Tibialis anterior muscle proteome of aged wild-type, mdx and mdx52 mice [1-145 of 290]

Tibialis anterior muscles were taken from 80-week-old male wild-type C57BL/6 mice and from two dystrophin-deficient Duchenne muscular dystrophy models on the same background. The mdx strain carries a nonsense mutation in exon 23 of the dystrophin gene, and mdx52 lacks exon 52; both lose dystrophin. At this age, dystrophic pathology in mice is advanced, with ongoing damage, regeneration and fibrosis. Peptides were labelled with isobaric tags and fractionated by narrow-range isoelectric focusing before mass spectrometry.

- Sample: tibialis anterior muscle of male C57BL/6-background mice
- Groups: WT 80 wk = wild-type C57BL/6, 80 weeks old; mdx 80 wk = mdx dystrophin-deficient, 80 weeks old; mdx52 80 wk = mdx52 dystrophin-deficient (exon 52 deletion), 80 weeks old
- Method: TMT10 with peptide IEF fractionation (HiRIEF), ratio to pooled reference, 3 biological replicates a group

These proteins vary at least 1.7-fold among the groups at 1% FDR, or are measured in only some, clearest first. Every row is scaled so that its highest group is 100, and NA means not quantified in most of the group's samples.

- Ces1d (Carboxylesterase 1D)  WT 80 wk = 100, mdx 80 wk = 14, mdx52 80 wk = 8
- Dmd (Dystrophin)  WT 80 wk = 100, mdx 80 wk = 16, mdx52 80 wk = 12
- Myl3 (Myosin light chain 3)  WT 80 wk = 100, mdx 80 wk = 25, mdx52 80 wk = 16
- Htra1 (Serine protease HTRA1)  WT 80 wk = 21, mdx 80 wk = 100, mdx52 80 wk = 97
- Hnmt (Histamine N-methyltransferase)  WT 80 wk = 100, mdx 80 wk = 27, mdx52 80 wk = 23
- Bdh1 (D-beta-hydroxybutyrate dehydrogenase, mitochondrial)  WT 80 wk = 100, mdx 80 wk = 21, mdx52 80 wk = 26
- Thbs3 (thrombospondin 3)  WT 80 wk = 25, mdx 80 wk = 98, mdx52 80 wk = 100
- Aqp4 (aquaporin 4)  WT 80 wk = 100, mdx 80 wk = 30, mdx52 80 wk = 26
- Htra3 (Serine protease HTRA3)  WT 80 wk = 28, mdx 80 wk = 85, mdx52 80 wk = 100
- Igfn1 (Immunoglobulin-like and fibronectin type III domain-containing protein 1)  WT 80 wk = 28, mdx 80 wk = 94, mdx52 80 wk = 100
- Ctps1 (CTP synthase 1)  WT 80 wk = 100, mdx 80 wk = 35, mdx52 80 wk = 28
- Pltp (phospholipid transfer protein)  WT 80 wk = 31, mdx 80 wk = 95, mdx52 80 wk = 100
- Prps1 (Ribose-phosphate pyrophosphokinase 1)  WT 80 wk = 100, mdx 80 wk = 44, mdx52 80 wk = 27
- Ighg2c (immunoglobulin heavy constant gamma 2C)  WT 80 wk = 22, mdx 80 wk = 100, mdx52 80 wk = 48
- S100a4 (Protein S100-A4)  WT 80 wk = 32, mdx 80 wk = 100, mdx52 80 wk = 99
- Ahnak2 (AHNAK nucleoprotein 2)  WT 80 wk = 33, mdx 80 wk = 89, mdx52 80 wk = 100
- Myoc (Myocilin)  WT 80 wk = 30, mdx 80 wk = 100, mdx52 80 wk = 75
- Usp20 (Ubiquitin carboxyl-terminal hydrolase 20)  WT 80 wk = 34, mdx 80 wk = 92, mdx52 80 wk = 100
- Dclk1 (Serine/threonine-protein kinase DCLK1)  WT 80 wk = 27, mdx 80 wk = 92, mdx52 80 wk = 100
- Serpinb1a (Leukocyte elastase inhibitor A)  WT 80 wk = 34, mdx 80 wk = 84, mdx52 80 wk = 100
- Postn (Periostin)  WT 80 wk = 29, mdx 80 wk = 100, mdx52 80 wk = 72
- Akr1b8 (Aldose reductase-related protein 2)  WT 80 wk = 28, mdx 80 wk = 81, mdx52 80 wk = 100
- Comp (Cartilage oligomeric matrix protein)  WT 80 wk = 18, mdx 80 wk = 100, mdx52 80 wk = 48
- Cyp4f39 (cytochrome P450, family 4, subfamily f, polypeptide 39)  WT 80 wk = 100, mdx 80 wk = 40, mdx52 80 wk = 36
- Sgcg (Gamma-sarcoglycan)  WT 80 wk = 100, mdx 80 wk = 41, mdx52 80 wk = 38
- Aspa (Aspartoacylase)  WT 80 wk = 39, mdx 80 wk = 79, mdx52 80 wk = 100
- Prg4 (proteoglycan 4 (megakaryocyte stimulating factor, articular superficial zone protein))  WT 80 wk = 27, mdx 80 wk = 100, mdx52 80 wk = 57
- Thbs4 (Thrombospondin-4)  WT 80 wk = 28, mdx 80 wk = 100, mdx52 80 wk = 79
- Sgcb (Beta-sarcoglycan)  WT 80 wk = 100, mdx 80 wk = 42, mdx52 80 wk = 38
- Col12a1 (collagen, type XII, alpha 1)  WT 80 wk = 23, mdx 80 wk = 100, mdx52 80 wk = 50
- C1qb (Complement C1q subcomponent subunit B)  WT 80 wk = 24, mdx 80 wk = 100, mdx52 80 wk = 63
- Tubb6 (Tubulin beta-6 chain)  WT 80 wk = 30, mdx 80 wk = 94, mdx52 80 wk = 100
- Mbl2 (Mannose-binding protein C)  WT 80 wk = 38, mdx 80 wk = 100, mdx52 80 wk = 71
- Serping1 (Plasma protease C1 inhibitor)  WT 80 wk = 31, mdx 80 wk = 100, mdx52 80 wk = 65
- Nos1 (nitric oxide synthase 1, neuronal)  WT 80 wk = 100, mdx 80 wk = 42, mdx52 80 wk = 40
- Myl4 (myosin, light polypeptide 4)  WT 80 wk = 37, mdx 80 wk = 100, mdx52 80 wk = 88
- Igkc (immunoglobulin kappa constant)  WT 80 wk = 33, mdx 80 wk = 100, mdx52 80 wk = 59
- Slc25a24 (Mitochondrial adenyl nucleotide antiporter SLC25A24)  WT 80 wk = 36, mdx 80 wk = 98, mdx52 80 wk = 100
- Nt5c1a (Cytosolic 5'-nucleotidase 1A)  WT 80 wk = 100, mdx 80 wk = 42, mdx52 80 wk = 34
- Prpsap2 (Phosphoribosyl pyrophosphate synthase-associated protein 2)  WT 80 wk = 100, mdx 80 wk = 48, mdx52 80 wk = 35
- Dtna (dystrobrevin alpha)  WT 80 wk = 100, mdx 80 wk = 41, mdx52 80 wk = 41
- Maged2 (melanoma antigen, family D, 2)  WT 80 wk = 30, mdx 80 wk = 100, mdx52 80 wk = 87
- Ighm (immunoglobulin heavy constant mu)  WT 80 wk = 27, mdx 80 wk = 100, mdx52 80 wk = 38
- Myl10 (myosin, light chain 10, regulatory)  WT 80 wk = 100, mdx 80 wk = 51, mdx52 80 wk = 33
- Pctp (phosphatidylcholine transfer protein)  WT 80 wk = 100, mdx 80 wk = 43, mdx52 80 wk = 36
- Pla2g7 (phospholipase A2, group VII (platelet-activating factor acetylhydrolase, plasma))  WT 80 wk = 100, mdx 80 wk = 56, mdx52 80 wk = 36
- Svs2 (seminal vesicle secretory protein 2)  WT 80 wk = 100, mdx 80 wk = 21, mdx52 80 wk = 17
- Ephx2 (Bifunctional epoxide hydrolase 2)  WT 80 wk = 100, mdx 80 wk = 42, mdx52 80 wk = 48
- Cd5l (CD5 antigen-like)  WT 80 wk = 36, mdx 80 wk = 100, mdx52 80 wk = 50
- Lsp1 (Lymphocyte-specific protein 1)  WT 80 wk = 31, mdx 80 wk = 100, mdx52 80 wk = 97
- Sema3c (Semaphorin-3C)  WT 80 wk = 100, mdx 80 wk = 51, mdx52 80 wk = 39
- Prune2 (Protein prune homolog 2)  WT 80 wk = 42, mdx 80 wk = 86, mdx52 80 wk = 100
- Ctss (Cathepsin S)  WT 80 wk = 36, mdx 80 wk = 98, mdx52 80 wk = 100
- Dhrs4 (Dehydrogenase/reductase SDR family member 4)  WT 80 wk = 100, mdx 80 wk = 32, mdx52 80 wk = 35
- Mgst1 (microsomal glutathione S-transferase 1)  WT 80 wk = 100, mdx 80 wk = 41, mdx52 80 wk = 43
- Anpep (Aminopeptidase N)  WT 80 wk = 40, mdx 80 wk = 94, mdx52 80 wk = 100
- Amd2 (S-adenosylmethionine decarboxylase proenzyme 2)  WT 80 wk = 100, mdx 80 wk = 39, mdx52 80 wk = 42
- Prpsap1 (phosphoribosyl pyrophosphate synthetase-associated protein 1)  WT 80 wk = 100, mdx 80 wk = 52, mdx52 80 wk = 38
- Fyb1 (FYN-binding protein 1)  WT 80 wk = 33, mdx 80 wk = 100, mdx52 80 wk = 89
- Anxa1 (Annexin A1)  WT 80 wk = 40, mdx 80 wk = 92, mdx52 80 wk = 100
- Suclg2 (Succinate--CoA ligase [GDP-forming] subunit beta, mitochondrial)  WT 80 wk = 100, mdx 80 wk = 42, mdx52 80 wk = 41
- Apoe (Apolipoprotein E)  WT 80 wk = 39, mdx 80 wk = 100, mdx52 80 wk = 81
- Dag1 (Dystroglycan 1)  WT 80 wk = 100, mdx 80 wk = 50, mdx52 80 wk = 42
- Lgals3 (lectin, galactose binding, soluble 3)  WT 80 wk = 35, mdx 80 wk = 98, mdx52 80 wk = 100
- Igha (immunoglobulin heavy constant alpha)  WT 80 wk = 34, mdx 80 wk = 100, mdx52 80 wk = 40
- Naga (Alpha-N-acetylgalactosaminidase)  WT 80 wk = 42, mdx 80 wk = 100, mdx52 80 wk = 89
- Fbln5 (Fibulin-5)  WT 80 wk = 100, mdx 80 wk = 53, mdx52 80 wk = 35
- Cmbl (Carboxymethylenebutenolidase homolog)  WT 80 wk = 100, mdx 80 wk = 41, mdx52 80 wk = 40
- Myl6b (Myosin light chain 6B)  WT 80 wk = 42, mdx 80 wk = 100, mdx52 80 wk = 99
- Ptpn6 (Tyrosine-protein phosphatase non-receptor type 6)  WT 80 wk = 27, mdx 80 wk = 100, mdx52 80 wk = 76
- Apbb1ip (Amyloid beta A4 precursor protein-binding family B member 1-interacting protein)  WT 80 wk = 31, mdx 80 wk = 100, mdx52 80 wk = 88
- Lgmn (Legumain)  WT 80 wk = 40, mdx 80 wk = 100, mdx52 80 wk = 90
- Apoh (Beta-2-glycoprotein 1)  WT 80 wk = 34, mdx 80 wk = 100, mdx52 80 wk = 61
- C1s1 (complement component 1, s subcomponent 1)  WT 80 wk = 35, mdx 80 wk = 100, mdx52 80 wk = 90
- Mb (Myoglobin)  WT 80 wk = 100, mdx 80 wk = 42, mdx52 80 wk = 52
- Itgam (integrin alpha M)  WT 80 wk = 26, mdx 80 wk = 100, mdx52 80 wk = 76
- Fn1 (fibronectin 1)  WT 80 wk = 34, mdx 80 wk = 100, mdx52 80 wk = 79
- Slc43a2 (Large neutral amino acids transporter small subunit 4)  WT 80 wk = 36, mdx 80 wk = 100, mdx52 80 wk = 98
- H2ac12 (Histone H2A type 1-H)  WT 80 wk = 30, mdx 80 wk = 100, mdx52 80 wk = 81
- H3c2 (Histone H3.2)  WT 80 wk = 36, mdx 80 wk = 100, mdx52 80 wk = 81
- Fabp3 (Fatty acid-binding protein, heart)  WT 80 wk = 100, mdx 80 wk = 47, mdx52 80 wk = 46
- Bgn (Biglycan)  WT 80 wk = 46, mdx 80 wk = 100, mdx52 80 wk = 90
- Anxa4 (Annexin A4)  WT 80 wk = 50, mdx 80 wk = 96, mdx52 80 wk = 100
- Atp2a1 (ATPase, Ca++ transporting, cardiac muscle, fast twitch 1)  WT 80 wk = 35, mdx 80 wk = 100, mdx52 80 wk = 78
- Ncam1 (neural cell adhesion molecule 1)  WT 80 wk = 41, mdx 80 wk = 100, mdx52 80 wk = 88
- Apod (Apolipoprotein D)  WT 80 wk = 41, mdx 80 wk = 100, mdx52 80 wk = 81
- Shmt1 (serine hydroxymethyltransferase 1 (soluble))  WT 80 wk = 100, mdx 80 wk = 54, mdx52 80 wk = 47
- Gmfg (glia maturation factor, gamma)  WT 80 wk = 31, mdx 80 wk = 100, mdx52 80 wk = 70
- Gm10116 (predicted pseudogene 10116)  WT 80 wk = 47, mdx 80 wk = 100, mdx52 80 wk = 93
- Serpinb6a (serine (or cysteine) peptidase inhibitor, clade B, member 6a)  WT 80 wk = 50, mdx 80 wk = 88, mdx52 80 wk = 100
- Gsn (Gelsolin)  WT 80 wk = 44, mdx 80 wk = 100, mdx52 80 wk = 85
- Acsl1 (Long-chain-fatty-acid--CoA ligase 1)  WT 80 wk = 100, mdx 80 wk = 51, mdx52 80 wk = 60
- Plekho2 (Pleckstrin homology domain-containing family O member 2)  WT 80 wk = 42, mdx 80 wk = 100, mdx52 80 wk = 88
- Cotl1 (Coactosin-like protein)  WT 80 wk = 37, mdx 80 wk = 100, mdx52 80 wk = 89
- Col5a2 (Collagen alpha-2(V) chain)  WT 80 wk = 40, mdx 80 wk = 100, mdx52 80 wk = 98
- Rpl3 (Large ribosomal subunit protein uL3)  WT 80 wk = 41, mdx 80 wk = 100, mdx52 80 wk = 94
- Serpina3n (serine (or cysteine) peptidase inhibitor, clade A, member 3N)  WT 80 wk = 37, mdx 80 wk = 100, mdx52 80 wk = 71
- Map1a (Microtubule-associated protein 1A)  WT 80 wk = 44, mdx 80 wk = 88, mdx52 80 wk = 100
- H2ax (Histone H2AX)  WT 80 wk = 35, mdx 80 wk = 100, mdx52 80 wk = 73
- Ighg1 (immunoglobulin heavy constant gamma 1 (G1m marker))  WT 80 wk = 29, mdx 80 wk = 100, mdx52 80 wk = 80
- Hnrnpd (heterogeneous nuclear ribonucleoprotein D)  WT 80 wk = 49, mdx 80 wk = 87, mdx52 80 wk = 100
- Ccdc141 (Coiled-coil domain-containing protein 141)  WT 80 wk = 40, mdx 80 wk = 100, mdx52 80 wk = 93
- H1-1 (Histone H1.1)  WT 80 wk = 38, mdx 80 wk = 100, mdx52 80 wk = 77
- Fam114a1 (Protein Noxp20)  WT 80 wk = 46, mdx 80 wk = 100, mdx52 80 wk = 96
- Mrc1 (Macrophage mannose receptor 1)  WT 80 wk = 43, mdx 80 wk = 100, mdx52 80 wk = 93
- Irgm2 (Immunity-related GTPase family M protein 2)  WT 80 wk = 44, mdx 80 wk = 100, mdx52 80 wk = 74
- Renbp (renin binding protein)  WT 80 wk = 48, mdx 80 wk = 100, mdx52 80 wk = 98
- Vamp5 (Vesicle-associated membrane protein 5)  WT 80 wk = 100, mdx 80 wk = 51, mdx52 80 wk = 55
- Smoc2 (SPARC-related modular calcium-binding protein 2)  WT 80 wk = 100, mdx 80 wk = 49, mdx52 80 wk = 43
- Clu (Clusterin)  WT 80 wk = 42, mdx 80 wk = 100, mdx52 80 wk = 81
- Mxra8 (Matrix remodeling-associated protein 8)  WT 80 wk = 47, mdx 80 wk = 99, mdx52 80 wk = 100
- Adamtsl5 (ADAMTS-like 5)  WT 80 wk = 100, mdx 80 wk = 49, mdx52 80 wk = 50
- Mstn (Growth/differentiation factor 8)  WT 80 wk = 100, mdx 80 wk = 60, mdx52 80 wk = 46
- Lcp1 (Plastin-2)  WT 80 wk = 37, mdx 80 wk = 100, mdx52 80 wk = 84
- Abcd2 (ATP-binding cassette sub-family D member 2)  WT 80 wk = 100, mdx 80 wk = 51, mdx52 80 wk = 55
- Tap1 (transporter 1, ATP-binding cassette, sub-family B (MDR/TAP))  WT 80 wk = 42, mdx 80 wk = 100, mdx52 80 wk = 77
- Cfap36 (Cilia- and flagella-associated protein 36)  WT 80 wk = 48, mdx 80 wk = 89, mdx52 80 wk = 100
- Pycard (Apoptosis-associated speck-like protein containing a CARD)  WT 80 wk = 42, mdx 80 wk = 100, mdx52 80 wk = 85
- Micu2 (Calcium uptake protein 2, mitochondrial)  WT 80 wk = 45, mdx 80 wk = 91, mdx52 80 wk = 100
- Fgg (Fibrinogen gamma chain)  WT 80 wk = 34, mdx 80 wk = 100, mdx52 80 wk = 54
- Slc27a1 (Long-chain fatty acid transport protein 1)  WT 80 wk = 100, mdx 80 wk = 48, mdx52 80 wk = 57
- Utrn (utrophin)  WT 80 wk = 55, mdx 80 wk = 99, mdx52 80 wk = 100
- Ear6 (eosinophil-associated, ribonuclease A family, member 6)  WT 80 wk = 40, mdx 80 wk = 91, mdx52 80 wk = 100
- Ttc9 (Tetratricopeptide repeat protein 9A)  WT 80 wk = 52, mdx 80 wk = 97, mdx52 80 wk = 100
- Ckap4 (Cytoskeleton-associated protein 4)  WT 80 wk = 46, mdx 80 wk = 100, mdx52 80 wk = 97
- Gpt2 (Alanine aminotransferase 2)  WT 80 wk = 100, mdx 80 wk = 57, mdx52 80 wk = 52
- Sgca (Alpha-sarcoglycan)  WT 80 wk = 100, mdx 80 wk = 59, mdx52 80 wk = 48
- Etfrf1 (Electron transfer flavoprotein regulatory factor 1)  WT 80 wk = 100, mdx 80 wk = 52, mdx52 80 wk = 56
- Fap (Prolyl endopeptidase FAP)  WT 80 wk = 48, mdx 80 wk = 100, mdx52 80 wk = 91
- F13a1 (Coagulation factor XIII A chain)  WT 80 wk = 47, mdx 80 wk = 100, mdx52 80 wk = 90
- Acadm (Medium-chain specific acyl-CoA dehydrogenase, mitochondrial)  WT 80 wk = 100, mdx 80 wk = 53, mdx52 80 wk = 61
- Acadl (acyl-Coenzyme A dehydrogenase, long-chain)  WT 80 wk = 100, mdx 80 wk = 55, mdx52 80 wk = 61
- Hspa2 (Heat shock-related 70 kDa protein 2)  WT 80 wk = 53, mdx 80 wk = 87, mdx52 80 wk = 100
- Myo1f (myosin IF)  WT 80 wk = 35, mdx 80 wk = 100, mdx52 80 wk = 76
- Cd55 (Complement decay-accelerating factor, GPI-anchored)  WT 80 wk = 52, mdx 80 wk = 100, mdx52 80 wk = 95
- Rab31 (Ras-related protein Rab-31)  WT 80 wk = 48, mdx 80 wk = 100, mdx52 80 wk = 96
- Fdft1 (Squalene synthase)  WT 80 wk = 100, mdx 80 wk = 50, mdx52 80 wk = 50
- Acaa2 (3-ketoacyl-CoA thiolase, mitochondrial)  WT 80 wk = 100, mdx 80 wk = 53, mdx52 80 wk = 60
- Eef1a1 (Elongation factor 1-alpha 1)  WT 80 wk = 46, mdx 80 wk = 99, mdx52 80 wk = 100
- Vit (Vitrin)  WT 80 wk = 51, mdx 80 wk = 79, mdx52 80 wk = 100
- Cobl (Protein cordon-bleu)  WT 80 wk = 52, mdx 80 wk = 92, mdx52 80 wk = 100
- C8g (complement component 8, gamma polypeptide)  WT 80 wk = 41, mdx 80 wk = 100, mdx52 80 wk = 73
- Perm1 (PGC-1 and ERR-induced regulator in muscle protein 1)  WT 80 wk = 100, mdx 80 wk = 50, mdx52 80 wk = 60
- Tnnt2 (Troponin T, cardiac muscle)  WT 80 wk = 42, mdx 80 wk = 100, mdx52 80 wk = 91
- Hcls1 (Hematopoietic lineage cell-specific protein)  WT 80 wk = 43, mdx 80 wk = 100, mdx52 80 wk = 89

Dystrophin and beta- and gamma-sarcoglycan, members of the dystrophin-associated glycoprotein complex that is lost when dystrophin is missing, are highest in wild-type muscle. Both dystrophic strains show higher levels of extracellular matrix and tendon-like proteins such as periostin, COMP, thrombospondin-4 and collagen XII, together with complement C1q and immunoglobulin, in line with fibrosis and inflammation. Part of these differences probably reflects a changed tissue makeup, with more connective tissue and infiltrating immune cells, rather than changes within muscle fibres alone.